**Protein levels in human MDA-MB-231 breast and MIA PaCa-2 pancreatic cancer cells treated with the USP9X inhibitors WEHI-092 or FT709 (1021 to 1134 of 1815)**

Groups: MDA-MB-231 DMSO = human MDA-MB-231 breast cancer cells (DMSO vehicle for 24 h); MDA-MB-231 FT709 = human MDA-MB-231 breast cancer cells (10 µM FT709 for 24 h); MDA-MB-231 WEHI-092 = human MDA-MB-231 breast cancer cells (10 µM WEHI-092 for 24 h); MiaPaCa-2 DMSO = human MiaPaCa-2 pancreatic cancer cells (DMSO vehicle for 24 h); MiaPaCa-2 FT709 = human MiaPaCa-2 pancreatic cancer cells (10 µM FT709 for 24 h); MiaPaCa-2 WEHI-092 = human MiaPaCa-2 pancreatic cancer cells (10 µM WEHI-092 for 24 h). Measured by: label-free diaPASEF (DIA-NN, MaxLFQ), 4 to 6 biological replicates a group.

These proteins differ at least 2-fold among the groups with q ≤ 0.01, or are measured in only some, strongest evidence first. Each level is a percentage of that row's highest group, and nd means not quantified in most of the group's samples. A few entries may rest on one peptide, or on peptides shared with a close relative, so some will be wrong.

| gene | name | MDA-MB-231 DMSO | MDA-MB-231 FT709 | MDA-MB-231 WEHI-092 | MiaPaCa-2 DMSO | MiaPaCa-2 FT709 | MiaPaCa-2 WEHI-092 |
| --- | --- | --- | --- | --- | --- | --- | --- |
| HNMT | Histamine N-methyltransferase | 98 | 100 | 96 | 54 | 41 | 54 |
| SMAP1 | Stromal membrane-associated protein 1 | 100 | 95 | 91 | 55 | 47 | 43 |
| CD58 | Lymphocyte function-associated antigen 3 | 100 | 90 | 85 | 47 | 42 | 38 |
| APPL2 | DCC-interacting protein 13-beta | 100 | 100 | 85 | 25 | 25 | nd |
| PEX16 | Peroxisomal membrane protein PEX16 | 42 | 51 | 59 | 87 | 91 | 100 |
| DERL1 | Derlin-1 | 96 | 99 | 100 | 38 | 45 | 37 |
| FAHD2B/FAHD2A | Oxaloacetate tautomerase FAHD2B, mitochondrial | 47 | 51 | 65 | 95 | 98 | 100 |
| OMA1 | Metalloendopeptidase OMA1, mitochondrial | 40 | 40 | 37 | 97 | 100 | 84 |
| ZDHHC17 | Palmitoyltransferase ZDHHC17 | 87 | 95 | 100 | 26 | 46 | nd |
| RHOT1 | Mitochondrial Rho GTPase 1 | 50 | 49 | 46 | 100 | 92 | 93 |
| DDAH2 | Putative hydrolase DDAH2 | 97 | 100 | 87 | 56 | 49 | 51 |
| EPDR1 | Mammalian ependymin-related protein 1 | 100 | 92 | 87 | 44 | 51 | 36 |
| LANCL2 | LanC-like protein 2 | 98 | 100 | 80 | 56 | 54 | 46 |
| GNPAT | Dihydroxyacetone phosphate acyltransferase | 50 | 48 | 48 | 95 | 94 | 100 |
| JUNB | Transcription factor JunB | 83 | 84 | 100 | 43 | 49 | 55 |
| CTDSPL2 | CTD small phosphatase-like protein 2 | 99 | 100 | 98 | 43 | 43 | 49 |
| MORF4L2/MORF4L1 | Mortality factor 4-like protein 2 | 100 | 100 | 87 | 46 | 45 | 50 |
| ERCC6 | Chimeric ERCC6-PGBD3 protein | 43 | 51 | 41 | 100 | 97 | 86 |
| RFT1 | Man(5)GlcNAc(2)-PP-dolichol translocation protein RFT1 | 51 | 49 | 54 | 97 | 100 | 97 |
| DNAJC1 | DnaJ homolog subfamily C member 1 | 93 | 100 | 96 | 49 | 50 | 54 |
| MTMR1 | Phosphatidylinositol-3-phosphate phosphatase MTMR1 | 100 | 85 | 79 | 41 | 41 | 37 |
| SLC25A15 | Mitochondrial ornithine transporter 1 | 41 | 41 | 42 | 89 | 96 | 100 |
| TMX4 | Thioredoxin-related transmembrane protein 4 | 100 | 79 | 77 | 47 | 43 | 34 |
| PRPF39 | Pre-mRNA-processing factor 39 | 50 | 54 | 51 | 100 | 97 | 93 |
| MYADM | Myeloid-associated differentiation marker | 82 | 94 | 100 | 49 | 54 | 69 |
| MROH1 | Maestro heat-like repeat-containing protein family member 1 | 100 | 97 | 90 | 49 | 47 | 37 |
| DAPK3 | Death-associated protein kinase 3 | 85 | 84 | 100 | 49 | 32 | nd |
| IFIT3 | Interferon-induced protein with tetratricopeptide repeats 3 | 100 | 96 | 78 | 49 | 48 | 42 |
| IFI35 | Interferon-induced 35 kDa protein | 100 | 94 | 75 | 59 | 49 | 40 |
| EHD4/EHD1 | EH domain-containing protein 4 | 100 | 89 | 90 | 47 | 48 | 44 |
| ARL6IP1 | ADP-ribosylation factor-like protein 6-interacting protein 1 | 98 | 95 | 100 | 49 | 43 | 54 |
| SERPINA3 | Alpha-1-antichymotrypsin | nd | 17 | nd | 100 | 98 | 83 |
| FAR1 | Fatty acyl-CoA reductase 1 | 80 | 88 | 100 | 50 | 58 | 57 |
| EHHADH | Peroxisomal bifunctional enzyme | 43 | 39 | 44 | 100 | 95 | 93 |
| FNBP1 | Formin-binding protein 1 | 100 | 95 | 97 | 56 | 44 | 43 |
| HS1BP3 | HCLS1-binding protein 3 | 53 | 49 | 51 | 100 | 83 | 85 |
| PKP3 | Plakophilin-3 | 44 | 50 | 41 | 100 | 74 | 68 |
| PRKRA | Interferon-inducible double-stranded RNA-dependent protein kinase activator A | 56 | 57 | 47 | 100 | 98 | 88 |
| GNB4 | Guanine nucleotide-binding protein subunit beta-4 | 97 | 100 | 95 | 35 | nd | nd |
| NRM | Nurim | 95 | 98 | 100 | 50 | 46 | 52 |
| SLC39A7 | Zinc transporter SLC39A7 | 100 | 83 | 97 | 49 | 51 | 38 |
| RING1/RNF2 | E3 ubiquitin-protein ligase RING1 | 100 | 97 | 97 | 45 | 48 | 39 |
| HMCES | Abasic site processing protein HMCES | 54 | 49 | 49 | 95 | 93 | 100 |
| UBE2R2 | Ubiquitin-conjugating enzyme E2 R2 | 100 | 83 | 72 | 36 | 32 | 35 |
| ACSS1 | Acetyl-coenzyme A synthetase 2-like, mitochondrial | 32 | 25 | 32 | 99 | 100 | 86 |
| SYT1 | Synaptotagmin-1 | 35 | 35 | 27 | 81 | 98 | 100 |
| FLVCR1 | Choline/ethanolamine transporter FLVCR1 | 46 | 40 | 36 | 88 | 97 | 100 |
| TMEM65 | Transmembrane protein 65 | 98 | 99 | 100 | 30 | 26 | 26 |
| MYH7B/MYH8/MYH9/… | Myosin-7B | 100 | 98 | 100 | 45 | 40 | 42 |
| RAB5IF | GEL complex subunit OPTI | 68 | 69 | 100 | 46 | 41 | 43 |
| KCTD21/KCTD1 | BTB/POZ domain-containing protein KCTD21 | 100 | 91 | 94 | 38 | nd | 31 |
| RAB11FIP1 | Rab11 family-interacting protein 1 | 100 | 83 | 100 | 52 | 47 | 39 |
| UBAC2 | Ubiquitin-associated domain-containing protein 2 | 48 | 53 | 51 | 90 | 92 | 100 |
| EED | Polycomb protein EED | 100 | 100 | 99 | 48 | 50 | 55 |
| UXS1 | UDP-glucuronic acid decarboxylase 1 | 45 | 51 | 48 | 78 | 84 | 100 |
| DMAC1 | Distal membrane-arm assembly complex protein 1 | 44 | 37 | 38 | 86 | 79 | 100 |
| POLD3 | DNA polymerase delta subunit 3 | 100 | 91 | 89 | 46 | 43 | 50 |
| CDK6 | Cyclin-dependent kinase 6 | 91 | 98 | 100 | 51 | 57 | 50 |
| SEPHS2 | Selenide, water dikinase 2 | 41 | 33 | 38 | 89 | 89 | 100 |
| GCAT | 2-amino-3-ketobutyrate coenzyme A ligase, mitochondrial | 40 | 40 | 33 | 80 | 86 | 100 |
| OXNAD1 | Oxidoreductase NAD-binding domain-containing protein 1 | 44 | 50 | 42 | 89 | 98 | 100 |
| DUSP4 | Dual specificity protein phosphatase 4 | 97 | 93 | 100 | nd | nd | 31 |
| BCL10 | B-cell lymphoma/leukemia 10 | 59 | 49 | 56 | 100 | 80 | 88 |
| PTRHD1 | Putative peptidyl-tRNA hydrolase PTRHD1 | 100 | 84 | 74 | 46 | 45 | 38 |
| NUDT4B/NUDT4 | Diphosphoinositol polyphosphate phosphohydrolase NUDT4B | 95 | 100 | 86 | 39 | 39 | 40 |
| COX20 | Cytochrome c oxidase assembly protein COX20, mitochondrial | 48 | 50 | 53 | 100 | 98 | 96 |
| ZNF706 | Zinc finger protein 706 | 100 | 57 | 65 | 25 | nd | nd |
| SMARCAD1 | SWI/SNF-related matrix-associated actin-dependent regulator of chromatin subfamily A containing DEAD/H box 1 | 100 | 99 | 86 | 50 | 55 | 46 |
| COMMD1 | COMM domain-containing protein 1 | 99 | 80 | 100 | 62 | 54 | 27 |
| CEBPB | CCAAT/enhancer-binding protein beta | 41 | 48 | 42 | 82 | 98 | 100 |
| RAD18 | E3 ubiquitin-protein ligase RAD18 | 100 | 92 | 100 | 17 | 53 | nd |
| XPC | DNA repair protein complementing XP-C cells | 38 | 44 | 42 | 100 | 89 | 83 |
| PIGK | GPI-anchor transamidase | 100 | 97 | 92 | 47 | 49 | 43 |
| SKA3 | Spindle and kinetochore-associated protein 3 | 100 | 68 | 69 | 37 | 31 | 38 |
| OS9 | Protein OS-9 | 70 | 66 | 100 | 50 | 46 | 57 |
| SIRT3 | NAD-dependent protein deacetylase sirtuin-3, mitochondrial | 52 | 51 | 44 | 100 | 96 | 97 |
| FERMT2/FERMT1 | Fermitin family homolog 2 | 85 | 100 | 84 | 45 | 48 | 42 |
| GIT2 | ARF GTPase-activating protein GIT2 | 100 | 87 | 89 | 43 | 38 | 46 |
| DNAH2 | Dynein axonemal heavy chain 2 | 28 | 34 | 41 | 79 | 85 | 100 |
| MYO3B | Myosin-IIIb | 87 | 93 | 100 | 45 | 41 | 49 |
| SUZ12 | Polycomb protein SUZ12 | 94 | 100 | 94 | 47 | 46 | 49 |
| DOCK9 | Dedicator of cytokinesis protein 9 | 92 | 100 | 87 | 27 | 32 | 29 |
| SPAG5 | Sperm-associated antigen 5 | 100 | 99 | 91 | 40 | 42 | 44 |
| ENG | Endoglin | nd | 22 | nd | 100 | 83 | 67 |
| TMEM120A | Transmembrane protein 120A | 40 | 43 | 41 | 97 | 98 | 100 |
| FTL | Ferritin light chain | 46 | 41 | 40 | 100 | 96 | 97 |
| TAF12 | Transcription initiation factor TFIID subunit 12 | 45 | 30 | 32 | 79 | 100 | 69 |
| IMPA1 | Inositol monophosphatase 1 | 100 | 92 | 85 | 56 | 54 | 49 |
| PLAUR | Urokinase plasminogen activator surface receptor | 100 | 95 | 94 | 30 | 33 | 36 |
| PRIM2 | DNA primase large subunit | 100 | 94 | 98 | 58 | 48 | 53 |
| DNAJB12 | DnaJ homolog subfamily B member 12 | 98 | 100 | 89 | 49 | 58 | 47 |
| HMGCL | Hydroxymethylglutaryl-CoA lyase, mitochondrial | 52 | 52 | 46 | 100 | 93 | 91 |
| YAP1 | Transcriptional coactivator YAP1 | 100 | 81 | 75 | 46 | 46 | 43 |
| MYD88 | Myeloid differentiation primary response protein MyD88 | 100 | 99 | 83 | 45 | 31 | 33 |
| PDCD4 | Programmed cell death protein 4 | 49 | 56 | 46 | 100 | 97 | 78 |
| MRPL17 | Large ribosomal subunit protein bL17m | 48 | 57 | 59 | 92 | 92 | 100 |
| SHKBP1 | SH3KBP1-binding protein 1 | 100 | 97 | 88 | 43 | 33 | 40 |
| PPP2R1B | Serine/threonine-protein phosphatase 2A 65 kDa regulatory subunit A beta isoform | 80 | 81 | 100 | 50 | 48 | 51 |
| MORF4L1 | Mortality factor 4-like protein 1 | 100 | 96 | 87 | 40 | 46 | 51 |
| GABARAP/GABARAPL2 | Gamma-aminobutyric acid receptor-associated protein | 42 | 47 | 47 | 79 | 76 | 100 |
| RAB6D/RAB6C | Ras-related protein Rab-6D | 30 | 48 | 27 | 74 | 97 | 100 |
| CCDC106 | Coiled-coil domain-containing protein 106 | 86 | 100 | 56 | 21 | nd | nd |
| RIPK1 | Receptor-interacting serine/threonine-protein kinase 1 | 100 | 89 | 68 | 56 | 43 | 43 |
| GAN | Gigaxonin | 43 | 44 | 52 | 86 | 94 | 100 |
| HINT2 | Adenosine 5'-monophosphoramidase HINT2 | 100 | 90 | 83 | 53 | 55 | 45 |
| LRPAP1 | Alpha-2-macroglobulin receptor-associated protein | 81 | 81 | 100 | 49 | 53 | 58 |
| ALG10/ALG10B | Dol-P-Glc:Glc(2)Man(9)GlcNAc(2)-PP-Dol alpha-1,2-glucosyltransferase | 53 | 50 | 47 | 99 | 100 | 99 |
| ARL2BP | ADP-ribosylation factor-like protein 2-binding protein | 62 | 49 | 42 | 100 | 82 | 63 |
| CHRAC1 | Chromatin accessibility complex protein 1 | 100 | 100 | 77 | 51 | 43 | 42 |
| NLRX1 | NLR family member X1 | nd | 27 | nd | 100 | 94 | 89 |
| TDP1 | Tyrosyl-DNA phosphodiesterase 1 | 92 | 97 | 100 | 39 | 41 | 44 |
| GMPR2 | GMP reductase 2 | 100 | 100 | 98 | 50 | 49 | 48 |
| PSMG3 | Proteasome assembly chaperone 3 | 51 | 49 | 53 | 100 | 97 | 92 |
| JUND | Transcription factor JunD | 98 | 100 | 82 | 43 | 42 | 45 |